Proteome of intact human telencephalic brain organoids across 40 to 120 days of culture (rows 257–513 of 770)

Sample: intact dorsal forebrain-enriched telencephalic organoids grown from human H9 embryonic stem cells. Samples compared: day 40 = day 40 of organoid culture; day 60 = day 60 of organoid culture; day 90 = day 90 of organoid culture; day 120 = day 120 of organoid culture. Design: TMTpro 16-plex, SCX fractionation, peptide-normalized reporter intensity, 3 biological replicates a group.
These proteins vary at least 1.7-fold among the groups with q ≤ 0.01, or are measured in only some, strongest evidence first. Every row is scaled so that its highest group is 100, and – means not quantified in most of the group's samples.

| gene name | protein name | day 40 | day 60 | day 90 | day 120 |
| --- | --- | --- | --- | --- | --- |
| SYT4 | Synaptotagmin-4 | 45 | 47 | 100 | 68 |
| PEX5L | PEX5-related protein | 57 | 44 | 80 | 100 |
| ACAT1 | Acetyl-CoA acetyltransferase, mitochondrial | 50 | 68 | 89 | 100 |
| DNAJC6 | Auxilin | 42 | 58 | 100 | 95 |
| SRGAP1 | SLIT-ROBO Rho GTPase-activating protein 1 | 46 | 61 | 100 | 89 |
| ARHGAP23 | Rho GTPase-activating protein 23 | 48 | 66 | 98 | 100 |
| ZNF503 | Zinc finger protein 503 | 100 | 42 | 37 | 39 |
| RPL29 | Large ribosomal subunit protein eL29 | 100 | 72 | 56 | 42 |
| PVR | Poliovirus receptor | 50 | 72 | 94 | 100 |
| KBTBD11 | Kelch repeat and BTB domain-containing protein 11 | 49 | 72 | 99 | 100 |
| ITM2C | Integral membrane protein 2C | 48 | 49 | 80 | 100 |
| RTN3 | Reticulon-3 | 49 | 68 | 100 | 95 |
| PALM2AKAP2 | PALM2-AKAP2 fusion protein | 45 | 46 | 78 | 100 |
| DCX | Neuronal migration protein doublecortin | 36 | 54 | 100 | 72 |
| MPZL1 | Myelin protein zero-like protein 1 | 47 | 56 | 95 | 100 |
| SNAP91 | Clathrin coat assembly protein AP180 | 39 | 69 | 100 | 84 |
| SLC16A2 | Monocarboxylate transporter 8 | 46 | 50 | 68 | 100 |
| ATP6V0A1 | V-type proton ATPase 116 kDa subunit a 1 | 50 | 68 | 90 | 100 |
| POLA1 | DNA polymerase alpha catalytic subunit | 100 | 68 | 51 | 52 |
| SEZ6 | Seizure protein 6 homolog | 47 | 100 | 89 | 65 |
| PSME3IP1 | PSME3-interacting protein | 100 | 71 | 57 | 47 |
| FRMD4B | FERM domain-containing protein 4B | 46 | 79 | 100 | 80 |
| NUCKS1 | Nuclear ubiquitous casein and cyclin-dependent kinase substrate 1 | 100 | 86 | 58 | 48 |
| HDAC1 | Histone deacetylase 1 | 100 | 78 | 50 | 52 |
| VGF | Neurosecretory protein VGF | 37 | 76 | 100 | 65 |
| CD81 | CD81 antigen | 50 | 71 | 84 | 100 |
| NAPB | Beta-soluble NSF attachment protein | 44 | 72 | 95 | 100 |
| ACTL6A | Actin-like protein 6A | 100 | 78 | 54 | 53 |
| NEUROD2 | Neurogenic differentiation factor 2 | 46 | 94 | 100 | 84 |
| KIAA0513 | Uncharacterized protein KIAA0513 | 50 | 73 | 100 | 83 |
| GBA1 | Lysosomal acid glucosylceramidase | 52 | 56 | 82 | 100 |
| PNPLA8 | Calcium-independent phospholipase A2-gamma | 52 | 76 | 95 | 100 |
| FAM177A1 | Protein FAM177A1 | 49 | 69 | 89 | 100 |
| PCNP | PEST proteolytic signal-containing nuclear protein | 100 | 71 | 50 | 45 |
| MCM6 | DNA replication licensing factor MCM6 | 100 | 76 | 50 | 47 |
| TOP2A | DNA topoisomerase 2-alpha | 100 | 67 | 47 | 45 |
| RCN1 | Reticulocalbin-1 | 100 | 75 | 52 | 53 |
| MBIP | MAP3K12-binding inhibitory protein 1 | 100 | 75 | 60 | 50 |
| CXADR | Coxsackievirus and adenovirus receptor | 49 | 57 | 100 | 91 |
| SLC5A6 | Sodium-dependent multivitamin transporter | 100 | 38 | 40 | 35 |
| PLEKHA5 | Pleckstrin homology domain-containing family A member 5 | 100 | 59 | 53 | 51 |
| TNIK | TRAF2 and NCK-interacting protein kinase | 48 | 59 | 100 | 96 |
| NRXN1 | Neurexin-1 | 46 | 63 | 90 | 100 |
| EZH2 | Histone-lysine N-methyltransferase EZH2 | 100 | 79 | 56 | 48 |
| TAP2 | Antigen peptide transporter 2 | 44 | 56 | 68 | 100 |
| CLU | Clusterin | 41 | 43 | 60 | 100 |
| TPX2 | Targeting protein for Xklp2 | 100 | 57 | 47 | 50 |
| GPD1 | Glycerol-3-phosphate dehydrogenase [NAD(+)], cytoplasmic | 45 | 64 | 76 | 100 |
| RLIM | E3 ubiquitin-protein ligase RLIM | 100 | 72 | 60 | 31 |
| SCN3B | Sodium channel regulatory subunit beta-3 | 39 | 51 | 89 | 100 |
| BTF3 | Transcription factor BTF3 | 100 | 83 | 63 | 49 |
| SLC25A11 | Mitochondrial 2-oxoglutarate/malate carrier protein | 50 | 65 | 93 | 100 |
| EPHX1 | Epoxide hydrolase 1 | 51 | 50 | 70 | 100 |
| SF3B4 | Splicing factor 3B subunit 4 | 100 | 84 | 65 | 52 |
| TXNDC5 | Thioredoxin domain-containing protein 5 | 100 | 78 | 59 | 51 |
| SLC25A12 | Electrogenic aspartate/glutamate antiporter SLC25A12, mitochondrial | 53 | 67 | 92 | 100 |
| SPIRE1 | Protein spire homolog 1 | 52 | 78 | 100 | 98 |
| ETFRF1 | Electron transfer flavoprotein regulatory factor 1 | 52 | 85 | 93 | 100 |
| CECR2 | Chromatin remodeling regulator CECR2 | 100 | 83 | 58 | 52 |
| DHCR24 | Delta(24)-sterol reductase | 100 | 82 | 54 | 46 |
| RACGAP1 | Rac GTPase-activating protein 1 | 100 | 83 | 48 | 45 |
| RAB5A | Ras-related protein Rab-5A | 52 | 71 | 86 | 100 |
| NCEH1 | Neutral cholesterol ester hydrolase 1 | 46 | 47 | 66 | 100 |
| MTARC2 | Mitochondrial amidoxime reducing component 2 | 38 | 38 | 59 | 100 |
| LIG1 | DNA ligase 1 | 100 | 64 | 53 | 50 |
| CIP2A | Protein CIP2A | 100 | 67 | 51 | 52 |
| PEA15 | Astrocytic phosphoprotein PEA-15 | 48 | 72 | 83 | 100 |
| FAM120C | Constitutive coactivator of PPAR-gamma-like protein 2 | 51 | 57 | 73 | 100 |
| ANK2 | Ankyrin-2 | 44 | 61 | 100 | 99 |
| PAWR | PRKC apoptosis WT1 regulator protein | 100 | 62 | 38 | 40 |
| PDGFC | Platelet-derived growth factor C | 45 | 60 | 94 | 100 |
| DCTPP1 | dCTP pyrophosphatase 1 | 100 | 81 | 68 | 54 |
| NUF2 | Kinetochore protein Nuf2 | 100 | 77 | 49 | 51 |
| SLC25A22 | Mitochondrial glutamate carrier 1 | 52 | 63 | 95 | 100 |
| DPYSL3 | Dihydropyrimidinase-related protein 3 | 50 | 57 | 88 | 100 |
| UBR7 | Putative E3 ubiquitin-protein ligase UBR7 | 100 | 79 | 56 | 51 |
| ARG2 | Arginase-2, mitochondrial | 49 | 75 | 100 | 80 |
| RIF1 | Telomere-associated protein RIF1 | 100 | 73 | 53 | 53 |
| HAUS8 | HAUS augmin-like complex subunit 8 | 100 | 55 | 44 | 50 |
| NAP1L1 | Nucleosome assembly protein 1-like 1 | 100 | 77 | 53 | 53 |
| PABPN1 | Polyadenylate-binding protein 2 | 100 | 77 | 61 | 53 |
| FUBP1 | Far upstream element-binding protein 1 | 100 | 76 | 59 | 52 |
| ATP2B2 | Plasma membrane calcium-transporting ATPase 2 | 53 | 73 | 95 | 100 |
| TIA1 | Cytotoxic granule associated RNA binding protein TIA1 | 100 | 72 | 52 | 49 |
| GAREM1 | GRB2-associated and regulator of MAPK protein 1 | 52 | 73 | 100 | 94 |
| KCTD12 | BTB/POZ domain-containing protein KCTD12 | 57 | 51 | 88 | 100 |
| FANCI | Fanconi anemia group I protein | 100 | 58 | 51 | 49 |
| MCM3 | DNA replication licensing factor MCM3 | 100 | 77 | 50 | 48 |
| EPB41L1 | Band 4.1-like protein 1 | 45 | 53 | 91 | 100 |
| PRPH | Peripherin | 41 | 41 | 76 | 100 |
| PPP3CB | Serine/threonine-protein phosphatase 2B catalytic subunit beta isoform | 52 | 70 | 100 | 97 |
| RFC4 | Replication factor C subunit 4 | 100 | 78 | 53 | 51 |
| NFIX | Nuclear factor 1 X-type | 41 | 66 | 100 | 86 |
| NIPSNAP3B | Protein NipSnap homolog 3B | 49 | 75 | 96 | 100 |
| CAMKK2 | Calcium/calmodulin-dependent protein kinase kinase 2 | 52 | 66 | 100 | 95 |
| OSBPL6 | Oxysterol-binding protein-related protein 6 | 50 | 62 | 100 | 92 |
| PUF60 | Poly(U)-binding-splicing factor PUF60 | 100 | 77 | 61 | 54 |
| TUBB3 | Tubulin beta-3 chain | 50 | 67 | 89 | 100 |
| AURKB | Aurora kinase B | 100 | 56 | 43 | 50 |
| RAB39B | Ras-related protein Rab-39B | 53 | 65 | 84 | 100 |
| DBI | Acyl-CoA-binding protein | 40 | 54 | 63 | 100 |
| SNW1 | SNW domain-containing protein 1 | 100 | 70 | 55 | 51 |
| ZNF609 | Zinc finger protein 609 | 100 | 80 | 61 | 48 |
| MGST3 | Glutathione S-transferase 3, mitochondrial | 53 | 74 | 93 | 100 |
| IFI16 | Gamma-interferon-inducible protein 16 | 35 | 72 | 76 | 100 |
| TPM3 | Tropomyosin alpha-3 chain | 52 | 57 | 89 | 100 |
| MCM2 | DNA replication licensing factor MCM2 | 100 | 75 | 52 | 49 |
| CCNB1 | G2/mitotic-specific cyclin-B1 | 100 | 63 | 43 | 48 |
| TRIM9 | E3 ubiquitin-protein ligase TRIM9 | 44 | 54 | 75 | 100 |
| GNG2 | Guanine nucleotide-binding protein G(I)/G(S)/G(O) subunit gamma-2 | 52 | 67 | 95 | 100 |
| MBLAC2 | Acyl-coenzyme A thioesterase MBLAC2 | 50 | 62 | 82 | 100 |
| ASAH1 | Acid ceramidase | 51 | 56 | 84 | 100 |
| INIP | SOSS complex subunit C | 100 | 69 | 50 | 48 |
| LGALSL | Galectin-related protein | 51 | 69 | 87 | 100 |
| HPCAL4 | Hippocalcin-like protein 4 | 47 | 69 | 88 | 100 |
| L1CAM | Neural cell adhesion molecule L1 | 47 | 77 | 99 | 100 |
| PHF10 | PHD finger protein 10 | 100 | 78 | 52 | 53 |
| PIP4P1 | Type 1 phosphatidylinositol 4,5-bisphosphate 4-phosphatase | 51 | 60 | 89 | 100 |
| CORO1A | Coronin-1A | 51 | 70 | 100 | 100 |
| LRRC17 | Leucine-rich repeat-containing protein 17 | 47 | 70 | 94 | 100 |
| RAP1GDS1 | Rap1 GTPase-GDP dissociation stimulator 1 | 52 | 62 | 95 | 100 |
| GDI1 | Rab GDP dissociation inhibitor alpha | 50 | 75 | 100 | 94 |
| NOL8 | Nucleolar protein 8 | 100 | 86 | 66 | 51 |
| FUCA1 | Tissue alpha-L-fucosidase | 54 | 66 | 100 | 98 |
| IGSF3 | Immunoglobulin superfamily member 3 | 46 | 79 | 97 | 100 |
| CRYM | Ketimine reductase mu-crystallin | 31 | 47 | 100 | 59 |
| LIMD2 | LIM domain-containing protein 2 | 100 | 81 | 62 | 53 |
| ALDH5A1 | Succinate-semialdehyde dehydrogenase, mitochondrial | 55 | 65 | 81 | 100 |
| FLYWCH2 | FLYWCH family member 2 | 100 | 69 | 55 | 45 |
| NCL | Nucleolin | 100 | 78 | 61 | 55 |
| COL2A1 | Collagen alpha-1(II) chain | 100 | 40 | 39 | 46 |
| MEST | Mesoderm-specific transcript homolog protein | 100 | 51 | 43 | 62 |
| MRAS | Ras-related protein M-Ras | 51 | 65 | 90 | 100 |
| NADK2 | NAD kinase 2, mitochondrial | 54 | 69 | 85 | 100 |
| GKAP1 | G kinase-anchoring protein 1 | 100 | 69 | 53 | 51 |
| PRKAG2 | 5'-AMP-activated protein kinase subunit gamma-2 | 54 | 75 | 96 | 100 |
| CWF19L2 | CWF19-like protein 2 | 100 | 72 | 53 | 51 |
| KIF23 | Kinesin-like protein KIF23 | 100 | 80 | 44 | 47 |
| PPP2R5A | Serine/threonine-protein phosphatase 2A 56 kDa regulatory subunit alpha isoform | 54 | 54 | 77 | 100 |
| FKBP10 | Peptidyl-prolyl cis-trans isomerase FKBP10 | 100 | 61 | 52 | 46 |
| KIFAP3 | Kinesin-associated protein 3 | 53 | 69 | 87 | 100 |
| ATP2B1 | Plasma membrane calcium-transporting ATPase 1 | 55 | 49 | 87 | 100 |
| PUDP | Pseudouridine-5'-phosphatase | 100 | 79 | 64 | 54 |
| ABHD6 | Monoacylglycerol lipase ABHD6 | 54 | 77 | 100 | 76 |
| GINS4 | DNA replication complex GINS protein SLD5 | 100 | 71 | 55 | 55 |
| DNMT3A | DNA (cytosine-5)-methyltransferase 3A | 100 | 67 | 52 | 54 |
| CAMK2G | Calcium/calmodulin-dependent protein kinase type II subunit gamma | 54 | 69 | 96 | 100 |
| SCARB2 | Lysosome membrane protein 2 | 54 | 68 | 87 | 100 |
| PFKM | ATP-dependent 6-phosphofructokinase, muscle type | 54 | 76 | 92 | 100 |
| DIRAS1 | GTP-binding protein Di-Ras1 | 50 | 67 | 100 | 88 |
| PRICKLE2 | Prickle-like protein 2 | 50 | 61 | 100 | 94 |
| DNMT1 | DNA (cytosine-5)-methyltransferase 1 | 100 | 70 | 58 | 53 |
| AGPAT3 | 1-acyl-sn-glycerol-3-phosphate acyltransferase gamma | 56 | 67 | 86 | 100 |
| LPIN2 | Phosphatidate phosphatase LPIN2 | 54 | 64 | 90 | 100 |
| CLCN6 | H(+)/Cl(-) exchange transporter 6 | 55 | 69 | 94 | 100 |
| LBR | Delta(14)-sterol reductase LBR | 100 | 70 | 58 | 56 |
| TFAP4 | Transcription factor AP-4 | 100 | 70 | 57 | 50 |
| STK33 | Serine/threonine-protein kinase 33 | 100 | 66 | 51 | 64 |
| PTPRZ1 | Receptor-type tyrosine-protein phosphatase zeta | 47 | 54 | 65 | 100 |
| PDLIM7 | PDZ and LIM domain protein 7 | 100 | 74 | 49 | 45 |
| CD47 | Leukocyte surface antigen CD47 | 54 | 63 | 82 | 100 |
| CLCN4 | H(+)/Cl(-) exchange transporter 4 | 50 | 69 | 94 | 100 |
| CUSTOS | Protein CUSTOS | 100 | 75 | 52 | 49 |
| DVL2 | Segment polarity protein dishevelled homolog DVL-2 | 100 | 74 | 55 | 59 |
| TPBG | Trophoblast glycoprotein | 100 | 34 | 34 | 36 |
| IQGAP2 | Ras GTPase-activating-like protein IQGAP2 | 55 | 72 | 81 | 100 |
| TRIM3 | Tripartite motif-containing protein 3 | 50 | 64 | 94 | 100 |
| ZMYM4 | Zinc finger MYM-type protein 4 | 100 | 71 | 57 | 56 |
| RRP15 | RRP15-like protein | 100 | 78 | 57 | 54 |
| AK1 | Adenylate kinase isoenzyme 1 | 53 | 75 | 94 | 100 |
| SNRPA | U1 small nuclear ribonucleoprotein A | 100 | 80 | 61 | 54 |
| CMAS | N-acylneuraminate cytidylyltransferase | 55 | 61 | 87 | 100 |
| ATAT1 | Alpha-tubulin N-acetyltransferase 1 | 50 | 66 | 92 | 100 |
| DLGAP5 | Disks large-associated protein 5 | 100 | 53 | 37 | 33 |
| FJX1 | Four-jointed box protein 1 | 47 | 66 | 86 | 100 |
| IDH3A | Isocitrate dehydrogenase [NAD] subunit alpha, mitochondrial | 57 | 76 | 94 | 100 |
| CCDC12 | Coiled-coil domain-containing protein 12 | 100 | 77 | 54 | 48 |
| GTF2F2 | General transcription factor IIF subunit 2 | 100 | 77 | 58 | 53 |
| ZFAND6 | AN1-type zinc finger protein 6 | 100 | 79 | 57 | 48 |
| ISLR2 | Immunoglobulin superfamily containing leucine-rich repeat protein 2 | 42 | 78 | 100 | 71 |
| ABLIM1 | Actin-binding LIM protein 1 | 42 | 40 | 89 | 100 |
| EDF1 | Endothelial differentiation-related factor 1 | 100 | 66 | 53 | 49 |
| TGFB2 | Transforming growth factor beta-2 proprotein | 47 | 43 | 67 | 100 |
| TGFBI | Transforming growth factor-beta-induced protein ig-h3 | 33 | 70 | 100 | 47 |
| PDE1A | Dual specificity calcium/calmodulin-dependent 3',5'-cyclic nucleotide phosphodiesterase 1A | 50 | 83 | 100 | 59 |
| ING1 | Inhibitor of growth protein 1 | 100 | 90 | 63 | 45 |
| FYN | Tyrosine-protein kinase Fyn | 55 | 70 | 92 | 100 |
| SMC2 | Structural maintenance of chromosomes protein 2 | 100 | 76 | 52 | 53 |
| PRRC2C | Protein PRRC2C | 100 | 76 | 61 | 52 |
| RAB12 | Ras-related protein Rab-12 | 53 | 74 | 96 | 100 |
| PPP2R5B | Serine/threonine-protein phosphatase 2A 56 kDa regulatory subunit beta isoform | 52 | 79 | 100 | 100 |
| PHF6 | PHD finger protein 6 | 100 | 70 | 58 | 55 |
| SAAL1 | Protein SAAL1 | 100 | 81 | 61 | 57 |
| ATP8A2 | Phospholipid-transporting ATPase IB | 55 | 76 | 100 | 89 |
| ZNF423 | Zinc finger protein 423 | 100 | 66 | 57 | 53 |
| HMGB2 | High mobility group protein B2 | 100 | 87 | 55 | 56 |
| POLD2 | DNA polymerase delta subunit 2 | 100 | 75 | 58 | 55 |
| GLS | Glutaminase kidney isoform, mitochondrial | 52 | 63 | 95 | 100 |
| ARL8A | ADP-ribosylation factor-like protein 8A | 57 | 71 | 92 | 100 |
| TMEM120A | Transmembrane protein 120A | 54 | 83 | 100 | 98 |
| SPOUT1 | 28S rRNA (uridine-N(3))-methyltransferase | 100 | 77 | 60 | 52 |
| IDH3B | Isocitrate dehydrogenase [NAD] subunit beta, mitochondrial | 56 | 71 | 91 | 100 |
| ATP6V1H | V-type proton ATPase subunit H | 57 | 74 | 100 | 97 |
| MAPRE3 | Microtubule-associated protein RP/EB family member 3 | 48 | 65 | 94 | 100 |
| STK32C | Serine/threonine-protein kinase 32C | 48 | 59 | 89 | 100 |
| PLPPR1 | Phospholipid phosphatase-related protein type 1 | 50 | 64 | 100 | 84 |
| SYP | Synaptophysin | 47 | 69 | 93 | 100 |
| PLBD2 | Putative phospholipase B-like 2 | 57 | 72 | 99 | 100 |
| SET | Protein SET | 100 | 73 | 53 | 44 |
| TJAP1 | Tight junction-associated protein 1 | 100 | 69 | 51 | 50 |
| PRCP | Lysosomal Pro-X carboxypeptidase | 52 | 56 | 72 | 100 |
| SMC4 | Structural maintenance of chromosomes protein 4 | 100 | 76 | 53 | 53 |
| PLCB1 | 1-phosphatidylinositol 4,5-bisphosphate phosphodiesterase beta-1 | 52 | 66 | 100 | 84 |
| CELSR3 | Cadherin EGF LAG seven-pass G-type receptor 3 | 48 | 58 | 87 | 100 |
| DPP6 | A-type potassium channel modulatory protein DPP6 | 50 | 55 | 100 | 92 |
| NUMA1 | Nuclear mitotic apparatus protein 1 | 100 | 80 | 59 | 56 |
| MORN4 | MORN repeat-containing protein 4 | 50 | 78 | 100 | 84 |
| HDGF | Hepatoma-derived growth factor | 100 | 73 | 57 | 51 |
| RAB14 | Ras-related protein Rab-14 | 55 | 71 | 91 | 100 |
| STK26 | Serine/threonine-protein kinase 26 | 100 | 76 | 53 | 49 |
| IGF2BP3 | Insulin-like growth factor 2 mRNA-binding protein 3 | 100 | 79 | 60 | 54 |
| SYT11 | Synaptotagmin-11 | 54 | 68 | 92 | 100 |
| GTF2F1 | General transcription factor IIF subunit 1 | 100 | 78 | 60 | 54 |
| NEGR1 | Neuronal growth regulator 1 | 47 | 62 | 84 | 100 |
| RMC1 | Regulator of MON1-CCZ1 complex | 57 | 75 | 92 | 100 |
| WIZ | Protein Wiz | 100 | 72 | 57 | 58 |
| TMOD2 | Tropomodulin-2 | 48 | 74 | 100 | 88 |
| RCC2 | Protein RCC2 | 100 | 76 | 57 | 61 |
| FAM50A | Protein FAM50A | 100 | 80 | 62 | 56 |
| PDXK | Pyridoxal kinase | 58 | 76 | 99 | 100 |
| FLNB | Filamin-B | 100 | 82 | 58 | 52 |
| NNT | NAD(P) transhydrogenase, mitochondrial | 58 | 73 | 100 | 98 |
| LIN28A | Protein lin-28 homolog A | 100 | 32 | 30 | 32 |
| SESTD1 | SEC14 domain and spectrin repeat-containing protein 1 | 53 | 72 | 100 | 96 |
| MARK1 | Serine/threonine-protein kinase MARK1 | 48 | 64 | 100 | 98 |
| NCDN | Neurochondrin | 55 | 73 | 100 | 100 |
| MMAA | Methylmalonic aciduria type A protein, mitochondrial | 57 | 72 | 94 | 100 |
| PPP3CC | Serine/threonine-protein phosphatase 2B catalytic subunit gamma isoform | 57 | 70 | 97 | 100 |
| NCAM2 | Neural cell adhesion molecule 2 | 48 | 90 | 92 | 100 |
| AMN1 | Protein AMN1 homolog | 57 | 79 | 100 | 98 |
| PDCD4 | Programmed cell death protein 4 | 100 | 80 | 54 | 61 |
| RPAP3 | RNA polymerase II-associated protein 3 | 100 | 74 | 63 | 57 |
| FERMT2 | Fermitin family homolog 2 | 51 | 61 | 71 | 100 |
| SRCIN1 | SRC kinase signaling inhibitor 1 | 51 | 59 | 100 | 86 |
| BOD1L1 | Biorientation of chromosomes in cell division protein 1-like 1 | 100 | 79 | 62 | 52 |
| RBM27 | RNA-binding protein 27 | 100 | 80 | 58 | 56 |
| CRYL1 | Lambda-crystallin homolog | 53 | 69 | 74 | 100 |
| CHEK2 | Serine/threonine-protein kinase Chk2 | 100 | 82 | 60 | 57 |
| DPF2 | Zinc finger protein ubi-d4 | 100 | 81 | 54 | 55 |
| UBAP2 | Ubiquitin-associated protein 2 | 100 | 73 | 62 | 46 |
| SYNGR1 | Synaptogyrin-1 | 54 | 64 | 83 | 100 |
| SEPTIN3 | Neuronal-specific septin-3 | 55 | 78 | 94 | 100 |
| CCNT2 | Cyclin-T2 | 100 | 80 | 62 | 56 |
| HMGN1 | Non-histone chromosomal protein HMG-14 | 100 | 76 | 54 | 48 |
| STXBP5 | Syntaxin-binding protein 5 | 46 | 62 | 100 | 100 |
| LAMP1 | Lysosome-associated membrane glycoprotein 1 | 54 | 54 | 68 | 100 |
| NT5DC1 | 5'-nucleotidase domain-containing protein 1 | 100 | 66 | 58 | 48 |